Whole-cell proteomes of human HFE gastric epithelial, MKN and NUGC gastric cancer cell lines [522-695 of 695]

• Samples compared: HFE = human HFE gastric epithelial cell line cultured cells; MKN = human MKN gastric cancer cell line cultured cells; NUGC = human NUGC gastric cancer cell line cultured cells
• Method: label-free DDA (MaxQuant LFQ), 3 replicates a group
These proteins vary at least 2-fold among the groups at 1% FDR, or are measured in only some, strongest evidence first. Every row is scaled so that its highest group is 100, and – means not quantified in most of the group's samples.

{"symbol": "COLGALT1", "protein name": "Procollagen galactosyltransferase 1", "HFE": 100, "MKN": 43, "NUGC": 48}
{"symbol": "GPS1", "protein name": "COP9 signalosome complex subunit 1", "HFE": 100, "MKN": 56, "NUGC": 42}
{"symbol": "TOR1AIP1", "protein name": "Torsin-1A-interacting protein 1", "HFE": 100, "MKN": 50, "NUGC": 76}
{"symbol": "SHMT2", "protein name": "Serine hydroxymethyltransferase, mitochondrial", "HFE": 40, "MKN": 90, "NUGC": 100}
{"symbol": "LAMP1", "protein name": "Lysosome-associated membrane glycoprotein 1", "HFE": 45, "MKN": 100, "NUGC": 81}
{"symbol": "THUMPD1", "protein name": "THUMP domain-containing protein 1", "HFE": 87, "MKN": 32, "NUGC": 100}
{"symbol": "MYO18A", "protein name": "Unconventional myosin-XVIIIa", "HFE": 41, "MKN": 51, "NUGC": 100}
{"symbol": "HSDL2", "protein name": "Hydroxysteroid dehydrogenase-like protein 2", "HFE": 47, "MKN": 70, "NUGC": 100}
{"symbol": "THOP1", "protein name": "Thimet oligopeptidase", "HFE": 68, "MKN": 100, "NUGC": 44}
{"symbol": "HMGA1", "protein name": "High mobility group protein HMG-I/HMG-Y", "HFE": 50, "MKN": 80, "NUGC": 100}
{"symbol": "ATP1B3", "protein name": "Sodium/potassium-transporting ATPase subunit beta-3", "HFE": 100, "MKN": 47, "NUGC": "–"}
{"symbol": "CNBP", "protein name": "CCHC-type zinc finger nucleic acid binding protein", "HFE": 38, "MKN": 100, "NUGC": 66}
{"symbol": "TMEM205", "protein name": "Transmembrane protein 205", "HFE": "–", "MKN": 100, "NUGC": 42}
{"symbol": "SELENOI", "protein name": "Ethanolaminephosphotransferase 1", "HFE": "–", "MKN": 42, "NUGC": 100}
{"symbol": "TMEM165", "protein name": "Putative divalent cation/proton antiporter TMEM165", "HFE": 100, "MKN": 48, "NUGC": 86}
{"symbol": "GNB2", "protein name": "Guanine nucleotide-binding protein G(I)/G(S)/G(T) subunit beta-2", "HFE": 100, "MKN": 49, "NUGC": 62}
{"symbol": "STAT6", "protein name": "Signal transducer and activator of transcription 6", "HFE": "–", "MKN": 47, "NUGC": 100}
{"symbol": "CPT2", "protein name": "Carnitine O-palmitoyltransferase 2, mitochondrial", "HFE": "–", "MKN": 49, "NUGC": 100}
{"symbol": "VASP", "protein name": "Vasodilator-stimulated phosphoprotein", "HFE": 44, "MKN": 100, "NUGC": 76}
{"symbol": "MVK", "protein name": "Mevalonate kinase", "HFE": 79, "MKN": 34, "NUGC": 100}
{"symbol": "ANXA3", "protein name": "Annexin A3", "HFE": "–", "MKN": 100, "NUGC": 52}
{"symbol": "RPL14", "protein name": "Large ribosomal subunit protein eL14", "HFE": 36, "MKN": 100, "NUGC": 66}
{"symbol": "YWHAH", "protein name": "14-3-3 protein eta", "HFE": 100, "MKN": 48, "NUGC": 50}
{"symbol": "PSMD5", "protein name": "26S proteasome non-ATPase regulatory subunit 5", "HFE": 100, "MKN": 38, "NUGC": 64}
{"symbol": "NDUFA9", "protein name": "NADH dehydrogenase [ubiquinone] 1 alpha subcomplex subunit 9, mitochondrial", "HFE": 41, "MKN": 62, "NUGC": 100}
{"symbol": "IPO9", "protein name": "Importin-9", "HFE": 100, "MKN": 78, "NUGC": 50}
{"symbol": "HNRNPM", "protein name": "Heterogeneous nuclear ribonucleoprotein M", "HFE": 48, "MKN": 100, "NUGC": 71}
{"symbol": "UFL1", "protein name": "E3 UFM1-protein ligase 1", "HFE": "–", "MKN": 44, "NUGC": 100}
{"symbol": "LAMTOR1", "protein name": "Ragulator complex protein LAMTOR1", "HFE": 45, "MKN": 71, "NUGC": 100}
{"symbol": "COPE", "protein name": "Coatomer subunit epsilon", "HFE": 42, "MKN": 79, "NUGC": 100}
{"symbol": "NDUFA8", "protein name": "NADH dehydrogenase [ubiquinone] 1 alpha subcomplex subunit 8", "HFE": 49, "MKN": 56, "NUGC": 100}
{"symbol": "EIF1AX/EIF1AY", "protein name": "Eukaryotic translation initiation factor 1A, X-chromosomal", "HFE": "–", "MKN": 100, "NUGC": 39}
{"symbol": "CNDP2", "protein name": "Cytosolic non-specific dipeptidase", "HFE": 68, "MKN": 46, "NUGC": 100}
{"symbol": "PLOD1", "protein name": "Procollagen-lysine,2-oxoglutarate 5-dioxygenase 1", "HFE": 100, "MKN": 52, "NUGC": "–"}
{"symbol": "BLVRA", "protein name": "Biliverdin reductase A", "HFE": 48, "MKN": 100, "NUGC": 49}
{"symbol": "MYO1B", "protein name": "Unconventional myosin-Ib", "HFE": 100, "MKN": 57, "NUGC": 45}
{"symbol": "MRPL4", "protein name": "Large ribosomal subunit protein uL4m", "HFE": "–", "MKN": 47, "NUGC": 100}
{"symbol": "SSH3", "protein name": "Protein phosphatase Slingshot homolog 3", "HFE": "–", "MKN": 45, "NUGC": 100}
{"symbol": "SMC4", "protein name": "Structural maintenance of chromosomes protein 4", "HFE": 100, "MKN": 39, "NUGC": 48}
{"symbol": "PDE12", "protein name": "2',5'-phosphodiesterase 12", "HFE": 39, "MKN": 100, "NUGC": 63}
{"symbol": "HP1BP3", "protein name": "Heterochromatin protein 1-binding protein 3", "HFE": 82, "MKN": 50, "NUGC": 100}
{"symbol": "AP1M1", "protein name": "AP-1 complex subunit mu-1", "HFE": 100, "MKN": 44, "NUGC": "–"}
{"symbol": "USP9X", "protein name": "Ubiquitin carboxyl-terminal hydrolase 9X", "HFE": 90, "MKN": 100, "NUGC": 44}
{"symbol": "LRRFIP1", "protein name": "Leucine-rich repeat flightless-interacting protein 1", "HFE": 44, "MKN": 59, "NUGC": 100}
{"symbol": "PAFAH1B3", "protein name": "Platelet-activating factor acetylhydrolase IB subunit alpha1", "HFE": 43, "MKN": 100, "NUGC": "–"}
{"symbol": "UBE2I", "protein name": "SUMO-conjugating enzyme UBC9", "HFE": 100, "MKN": 89, "NUGC": 46}
{"symbol": "CORO7", "protein name": "Coronin-7", "HFE": "–", "MKN": 40, "NUGC": 100}
{"symbol": "PRCC", "protein name": "Proline-rich protein PRCC", "HFE": "–", "MKN": 40, "NUGC": 100}
{"symbol": "PABPC4", "protein name": "Polyadenylate-binding protein 4", "HFE": 100, "MKN": 77, "NUGC": 50}
{"symbol": "STAT1", "protein name": "Signal transducer and activator of transcription 1-alpha/beta", "HFE": 100, "MKN": 57, "NUGC": 50}
{"symbol": "ALDH9A1", "protein name": "4-trimethylaminobutyraldehyde dehydrogenase", "HFE": 46, "MKN": 71, "NUGC": 100}
{"symbol": "ALCAM", "protein name": "CD166 antigen", "HFE": 39, "MKN": "–", "NUGC": 100}
{"symbol": "C1QBP", "protein name": "Complement component 1 Q subcomponent-binding protein, mitochondrial", "HFE": 48, "MKN": 88, "NUGC": 100}
{"symbol": "RPA3", "protein name": "Replication protein A 14 kDa subunit", "HFE": 100, "MKN": 72, "NUGC": 40}
{"symbol": "XPNPEP1", "protein name": "Xaa-Pro aminopeptidase 1", "HFE": "–", "MKN": 100, "NUGC": 50}
{"symbol": "DNAJA3", "protein name": "DnaJ homolog subfamily A member 3, mitochondrial", "HFE": "–", "MKN": 47, "NUGC": 100}
{"symbol": "DDT/DDTL", "protein name": "D-dopachrome decarboxylase", "HFE": 42, "MKN": 100, "NUGC": 77}
{"symbol": "SRP54", "protein name": "Signal recognition particle subunit SRP54", "HFE": 100, "MKN": 63, "NUGC": 49}
{"symbol": "PCID2", "protein name": "PCI domain-containing protein 2", "HFE": "–", "MKN": 100, "NUGC": 45}
{"symbol": "PRMT5", "protein name": "Protein arginine N-methyltransferase 5", "HFE": 36, "MKN": 100, "NUGC": 90}
{"symbol": "NDUFV2", "protein name": "NADH dehydrogenase [ubiquinone] flavoprotein 2, mitochondrial", "HFE": "–", "MKN": 49, "NUGC": 100}
{"symbol": "NDUFB6", "protein name": "NADH dehydrogenase [ubiquinone] 1 beta subcomplex subunit 6", "HFE": 46, "MKN": "–", "NUGC": 100}
{"symbol": "TIMM44", "protein name": "Mitochondrial import inner membrane translocase subunit TIM44", "HFE": 49, "MKN": 51, "NUGC": 100}
{"symbol": "ACBD3", "protein name": "Golgi resident protein GCP60", "HFE": 59, "MKN": 48, "NUGC": 100}
{"symbol": "NDUFS2", "protein name": "NADH dehydrogenase [ubiquinone] iron-sulfur protein 2, mitochondrial", "HFE": "–", "MKN": 45, "NUGC": 100}
{"symbol": "NUP50", "protein name": "Nuclear pore complex protein Nup50", "HFE": 55, "MKN": 48, "NUGC": 100}
{"symbol": "SNX1", "protein name": "Sorting nexin-1", "HFE": 100, "MKN": 67, "NUGC": 38}
{"symbol": "PSMB7", "protein name": "Proteasome subunit beta type-7", "HFE": 37, "MKN": 71, "NUGC": 100}
{"symbol": "NDUFV1", "protein name": "NADH dehydrogenase [ubiquinone] flavoprotein 1, mitochondrial", "HFE": 73, "MKN": 45, "NUGC": 100}
{"symbol": "SAE1", "protein name": "SUMO-activating enzyme subunit 1", "HFE": 100, "MKN": 85, "NUGC": 41}
{"symbol": "MRRF", "protein name": "Ribosome-recycling factor, mitochondrial", "HFE": "–", "MKN": 50, "NUGC": 100}
{"symbol": "DIAPH1", "protein name": "Protein diaphanous homolog 1", "HFE": 45, "MKN": 100, "NUGC": 77}
{"symbol": "SCRIB", "protein name": "Protein scribble homolog", "HFE": "–", "MKN": 43, "NUGC": 100}
{"symbol": "DHCR24", "protein name": "Delta(24)-sterol reductase", "HFE": 40, "MKN": 50, "NUGC": 100}
{"symbol": "CDC37", "protein name": "Hsp90 co-chaperone Cdc37", "HFE": 100, "MKN": 64, "NUGC": 45}
{"symbol": "MESD", "protein name": "LRP chaperone MESD", "HFE": 93, "MKN": 100, "NUGC": 50}
{"symbol": "DNAJC9", "protein name": "DnaJ homolog subfamily C member 9", "HFE": 100, "MKN": 47, "NUGC": 49}
{"symbol": "ELOB", "protein name": "Elongin-B", "HFE": 97, "MKN": 48, "NUGC": 100}
{"symbol": "ADSL", "protein name": "Adenylosuccinate lyase", "HFE": 100, "MKN": 73, "NUGC": 41}
{"symbol": "PREB", "protein name": "Guanine nucleotide-exchange factor SEC12", "HFE": "–", "MKN": 47, "NUGC": 100}
{"symbol": "UBA6", "protein name": "Ubiquitin-like modifier-activating enzyme 6", "HFE": 100, "MKN": 54, "NUGC": 41}
{"symbol": "CANT1", "protein name": "Soluble calcium-activated nucleotidase 1", "HFE": "–", "MKN": 45, "NUGC": 100}
{"symbol": "PPP2R1B", "protein name": "Serine/threonine-protein phosphatase 2A 65 kDa regulatory subunit A beta isoform", "HFE": 100, "MKN": 43, "NUGC": "–"}
{"symbol": "ADK", "protein name": "Adenosine kinase", "HFE": 100, "MKN": "–", "NUGC": 45}
{"symbol": "RHOG", "protein name": "Rho-related GTP-binding protein RhoG", "HFE": 100, "MKN": 50, "NUGC": 79}
{"symbol": "OSBPL3", "protein name": "Oxysterol-binding protein-related protein 3", "HFE": "–", "MKN": 100, "NUGC": 49}
{"symbol": "PMPCA", "protein name": "Mitochondrial-processing peptidase subunit alpha", "HFE": 62, "MKN": 45, "NUGC": 100}
{"symbol": "NDUFA10", "protein name": "NADH dehydrogenase [ubiquinone] 1 alpha subcomplex subunit 10, mitochondrial", "HFE": 59, "MKN": 46, "NUGC": 100}
{"symbol": "PSAT1", "protein name": "Phosphoserine aminotransferase", "HFE": 46, "MKN": 100, "NUGC": 90}
{"symbol": "PPP2R2A/PPP2R2D", "protein name": "Serine/threonine-protein phosphatase 2A 55 kDa regulatory subunit B alpha isoform", "HFE": 40, "MKN": 78, "NUGC": 100}
{"symbol": "PUM3", "protein name": "Pumilio homolog 3", "HFE": 46, "MKN": 55, "NUGC": 100}
{"symbol": "H1-3", "protein name": "Histone H1.3", "HFE": 100, "MKN": "–", "NUGC": 46}
{"symbol": "BAG2", "protein name": "BAG family molecular chaperone regulator 2", "HFE": 56, "MKN": 100, "NUGC": 48}
{"symbol": "GORASP2", "protein name": "Golgi reassembly-stacking protein 2", "HFE": 50, "MKN": 56, "NUGC": 100}
{"symbol": "EPS8L3", "protein name": "Epidermal growth factor receptor kinase substrate 8-like protein 3", "HFE": "–", "MKN": 50, "NUGC": 100}
{"symbol": "ARF4", "protein name": "ADP-ribosylation factor 4", "HFE": 100, "MKN": 73, "NUGC": 49}
{"symbol": "F11R", "protein name": "Junctional adhesion molecule A", "HFE": "–", "MKN": 47, "NUGC": 100}
{"symbol": "GFUS", "protein name": "GDP-L-fucose synthase", "HFE": "–", "MKN": 46, "NUGC": 100}
{"symbol": "UROD", "protein name": "Uroporphyrinogen decarboxylase", "HFE": 100, "MKN": 46, "NUGC": 50}
{"symbol": "LACTB2", "protein name": "Endoribonuclease LACTB2", "HFE": "–", "MKN": 47, "NUGC": 100}
{"symbol": "FDXR", "protein name": "NADPH:adrenodoxin oxidoreductase, mitochondrial", "HFE": 46, "MKN": 43, "NUGC": 100}
{"symbol": "TMEM109", "protein name": "Voltage-gated monoatomic cation channel TMEM109", "HFE": 100, "MKN": 43, "NUGC": 44}
{"symbol": "CD44", "protein name": "CD44 antigen", "HFE": 62, "MKN": 49, "NUGC": 100}
{"symbol": "NT5C3A", "protein name": "Cytosolic 5'-nucleotidase 3A", "HFE": "–", "MKN": 58, "NUGC": 100}
{"symbol": "ERP44", "protein name": "Endoplasmic reticulum resident protein 44", "HFE": 57, "MKN": 48, "NUGC": 100}
{"symbol": "SNRPE", "protein name": "Small nuclear ribonucleoprotein E", "HFE": "–", "MKN": 100, "NUGC": 48}
{"symbol": "RAN", "protein name": "GTP-binding nuclear protein Ran", "HFE": 100, "MKN": 72, "NUGC": 49}
{"symbol": "ITGA3", "protein name": "Integrin alpha-3", "HFE": 100, "MKN": "–", "NUGC": 48}
{"symbol": "PDHB", "protein name": "Pyruvate dehydrogenase E1 component subunit beta, mitochondrial", "HFE": 46, "MKN": 100, "NUGC": 46}
{"symbol": "ANP32E", "protein name": "Acidic leucine-rich nuclear phosphoprotein 32 family member E", "HFE": 100, "MKN": 46, "NUGC": 78}
{"symbol": "RPL31", "protein name": "Large ribosomal subunit protein eL31", "HFE": 51, "MKN": 100, "NUGC": "–"}
{"symbol": "UBXN1", "protein name": "UBX domain-containing protein 1", "HFE": 100, "MKN": "–", "NUGC": 48}
{"symbol": "GRB2", "protein name": "Growth factor receptor-bound protein 2", "HFE": 81, "MKN": 46, "NUGC": 100}
{"symbol": "CALM3/CALM2/CALM1", "protein name": "Calmodulin-3", "HFE": 100, "MKN": "–", "NUGC": 41}
{"symbol": "DHRS7", "protein name": "Dehydrogenase/reductase SDR family member 7", "HFE": "–", "MKN": 100, "NUGC": 48}
{"symbol": "DNAJA1", "protein name": "DnaJ homolog subfamily A member 1", "HFE": 47, "MKN": 100, "NUGC": 87}
{"symbol": "NPLOC4", "protein name": "Nuclear protein localization protein 4 homolog", "HFE": 100, "MKN": 48, "NUGC": 59}
{"symbol": "MTREX", "protein name": "Exosome RNA helicase MTR4", "HFE": 48, "MKN": 100, "NUGC": 76}
{"symbol": "FDFT1", "protein name": "Squalene synthase", "HFE": 48, "MKN": 69, "NUGC": 100}
{"symbol": "EXOSC6", "protein name": "Exosome complex component MTR3", "HFE": "–", "MKN": 100, "NUGC": 48}
{"symbol": "CZIB", "protein name": "CXXC motif containing zinc binding protein", "HFE": 100, "MKN": 89, "NUGC": 46}
{"symbol": "CHLSN", "protein name": "Protein cholesin", "HFE": 50, "MKN": 100, "NUGC": 67}
{"symbol": "GSPT1", "protein name": "Eukaryotic peptide chain release factor GTP-binding subunit ERF3A", "HFE": 48, "MKN": 100, "NUGC": 85}
{"symbol": "ARFGEF1", "protein name": "Brefeldin A-inhibited guanine nucleotide-exchange protein 1", "HFE": 50, "MKN": "–", "NUGC": 100}
{"symbol": "BAIAP2L1", "protein name": "BAR/IMD domain-containing adapter protein 2-like 1", "HFE": "–", "MKN": 100, "NUGC": 59}
{"symbol": "RPL32", "protein name": "Large ribosomal subunit protein eL32", "HFE": "–", "MKN": 100, "NUGC": 63}
{"symbol": "H1-1", "protein name": "Histone H1.1", "HFE": 64, "MKN": "–", "NUGC": 100}
{"symbol": "RPL28", "protein name": "Large ribosomal subunit protein eL28", "HFE": "–", "MKN": 100, "NUGC": 58}
{"symbol": "FERMT2", "protein name": "Fermitin family homolog 2", "HFE": 100, "MKN": 70, "NUGC": "–"}
{"symbol": "PMM2", "protein name": "Phosphomannomutase 2", "HFE": "–", "MKN": 52, "NUGC": 100}
{"symbol": "AGMAT", "protein name": "Guanidino acid hydrolase, mitochondrial", "HFE": "–", "MKN": 69, "NUGC": 100}
{"symbol": "LAD1", "protein name": "Ladinin-1", "HFE": "–", "MKN": 76, "NUGC": 100}
{"symbol": "TMSB4X", "protein name": "Thymosin beta-4", "HFE": 100, "MKN": 69, "NUGC": "–"}
{"symbol": "ACSL1", "protein name": "Long-chain-fatty-acid--CoA ligase 1", "HFE": "–", "MKN": 78, "NUGC": 100}
{"symbol": "RPL26/RPL26L1", "protein name": "Large ribosomal subunit protein uL24", "HFE": "–", "MKN": 100, "NUGC": 77}
{"symbol": "CDH1", "protein name": "Cadherin-1", "HFE": "–", "MKN": 100, "NUGC": 76}
{"symbol": "EPCAM", "protein name": "Epithelial cell adhesion molecule", "HFE": "–", "MKN": 81, "NUGC": 100}
{"symbol": "STARD10", "protein name": "START domain-containing protein 10", "HFE": "–", "MKN": 87, "NUGC": 100}
{"symbol": "PDLIM4", "protein name": "PDZ and LIM domain protein 4", "HFE": 100, "MKN": "–", "NUGC": 87}
{"symbol": "IGF2BP1", "protein name": "Insulin-like growth factor 2 mRNA-binding protein 1", "HFE": 90, "MKN": 100, "NUGC": "–"}
{"symbol": "ALDH1A3", "protein name": "Retinaldehyde dehydrogenase 3", "HFE": "–", "MKN": 100, "NUGC": "–"}
{"symbol": "KYNU", "protein name": "Kynureninase", "HFE": "–", "MKN": "–", "NUGC": 100}
{"symbol": "CEACAM5", "protein name": "Cell adhesion molecule CEACAM5", "HFE": "–", "MKN": 100, "NUGC": "–"}
{"symbol": "ABRACL", "protein name": "Costars family protein ABRACL", "HFE": "–", "MKN": 100, "NUGC": "–"}
{"symbol": "TLE3", "protein name": "Transducin-like enhancer protein 3", "HFE": "–", "MKN": 100, "NUGC": "–"}
{"symbol": "ACADS", "protein name": "Short-chain specific acyl-CoA dehydrogenase, mitochondrial", "HFE": "–", "MKN": "–", "NUGC": 100}
{"symbol": "PDZK1/PDZK1P1", "protein name": "Na(+)/H(+) exchange regulatory cofactor NHE-RF3", "HFE": "–", "MKN": 100, "NUGC": "–"}
{"symbol": "NBEAL2", "protein name": "Neurobeachin-like protein 2", "HFE": "–", "MKN": "–", "NUGC": 100}
{"symbol": "AGR3", "protein name": "Anterior gradient protein 3", "HFE": "–", "MKN": 100, "NUGC": "–"}
{"symbol": "MUC1", "protein name": "Mucin-1", "HFE": "–", "MKN": "–", "NUGC": 100}
{"symbol": "UCHL1", "protein name": "Ubiquitin carboxyl-terminal hydrolase isozyme L1", "HFE": 100, "MKN": "–", "NUGC": "–"}
{"symbol": "LCP1", "protein name": "Plastin-2", "HFE": "–", "MKN": 100, "NUGC": "–"}
{"symbol": "AKR7A3", "protein name": "Aldo-keto reductase family 7 member A3", "HFE": "–", "MKN": "–", "NUGC": 100}
{"symbol": "PPP1R1B", "protein name": "Protein phosphatase 1 regulatory subunit 1B", "HFE": "–", "MKN": 100, "NUGC": "–"}
{"symbol": "KCTD12", "protein name": "BTB/POZ domain-containing protein KCTD12", "HFE": "–", "MKN": "–", "NUGC": 100}
{"symbol": "TPM2", "protein name": "Tropomyosin beta chain", "HFE": 100, "MKN": "–", "NUGC": "–"}
{"symbol": "PYCARD", "protein name": "Apoptosis-associated speck-like protein containing a CARD", "HFE": "–", "MKN": "–", "NUGC": 100}
{"symbol": "LCN2", "protein name": "Neutrophil gelatinase-associated lipocalin", "HFE": "–", "MKN": "–", "NUGC": 100}
{"symbol": "HTATIP2", "protein name": "Protein HTATIP2", "HFE": "–", "MKN": "–", "NUGC": 100}
{"symbol": "GPD1", "protein name": "Glycerol-3-phosphate dehydrogenase [NAD(+)], cytoplasmic", "HFE": "–", "MKN": "–", "NUGC": 100}
{"symbol": "LPCAT1", "protein name": "Lysophosphatidylcholine acyltransferase 1", "HFE": "–", "MKN": 100, "NUGC": "–"}
{"symbol": "S100A4", "protein name": "Protein S100-A4", "HFE": "–", "MKN": 100, "NUGC": "–"}
{"symbol": "TAGLN", "protein name": "Transgelin", "HFE": 100, "MKN": "–", "NUGC": "–"}
{"symbol": "COL1A1", "protein name": "Collagen alpha-1(I) chain", "HFE": 100, "MKN": "–", "NUGC": "–"}
{"symbol": "CSPG4", "protein name": "Chondroitin sulfate proteoglycan 4", "HFE": 100, "MKN": "–", "NUGC": "–"}
{"symbol": "A2ML1", "protein name": "Alpha-2-macroglobulin-like protein 1", "HFE": "–", "MKN": "–", "NUGC": 100}
{"symbol": "TMT1A", "protein name": "Thiol S-methyltransferase TMT1A", "HFE": "–", "MKN": 100, "NUGC": "–"}
{"symbol": "BASP1", "protein name": "Brain acid soluble protein 1", "HFE": 100, "MKN": "–", "NUGC": "–"}
{"symbol": "LYZ", "protein name": "Lysozyme C", "HFE": "–", "MKN": "–", "NUGC": 100}
{"symbol": "CRABP2", "protein name": "Cellular retinoic acid-binding protein 2", "HFE": "–", "MKN": "–", "NUGC": 100}
{"symbol": "SLC1A1", "protein name": "Excitatory amino acid transporter 3", "HFE": "–", "MKN": "–", "NUGC": 100}
{"symbol": "CDH2", "protein name": "Cadherin-2", "HFE": 100, "MKN": "–", "NUGC": "–"}
{"symbol": "PTPRK", "protein name": "Receptor-type tyrosine-protein phosphatase kappa", "HFE": "–", "MKN": "–", "NUGC": 100}
{"symbol": "FAU", "protein name": "Ubiquitin-like FUBI-ribosomal protein eS30 fusion protein", "HFE": "–", "MKN": "–", "NUGC": 100}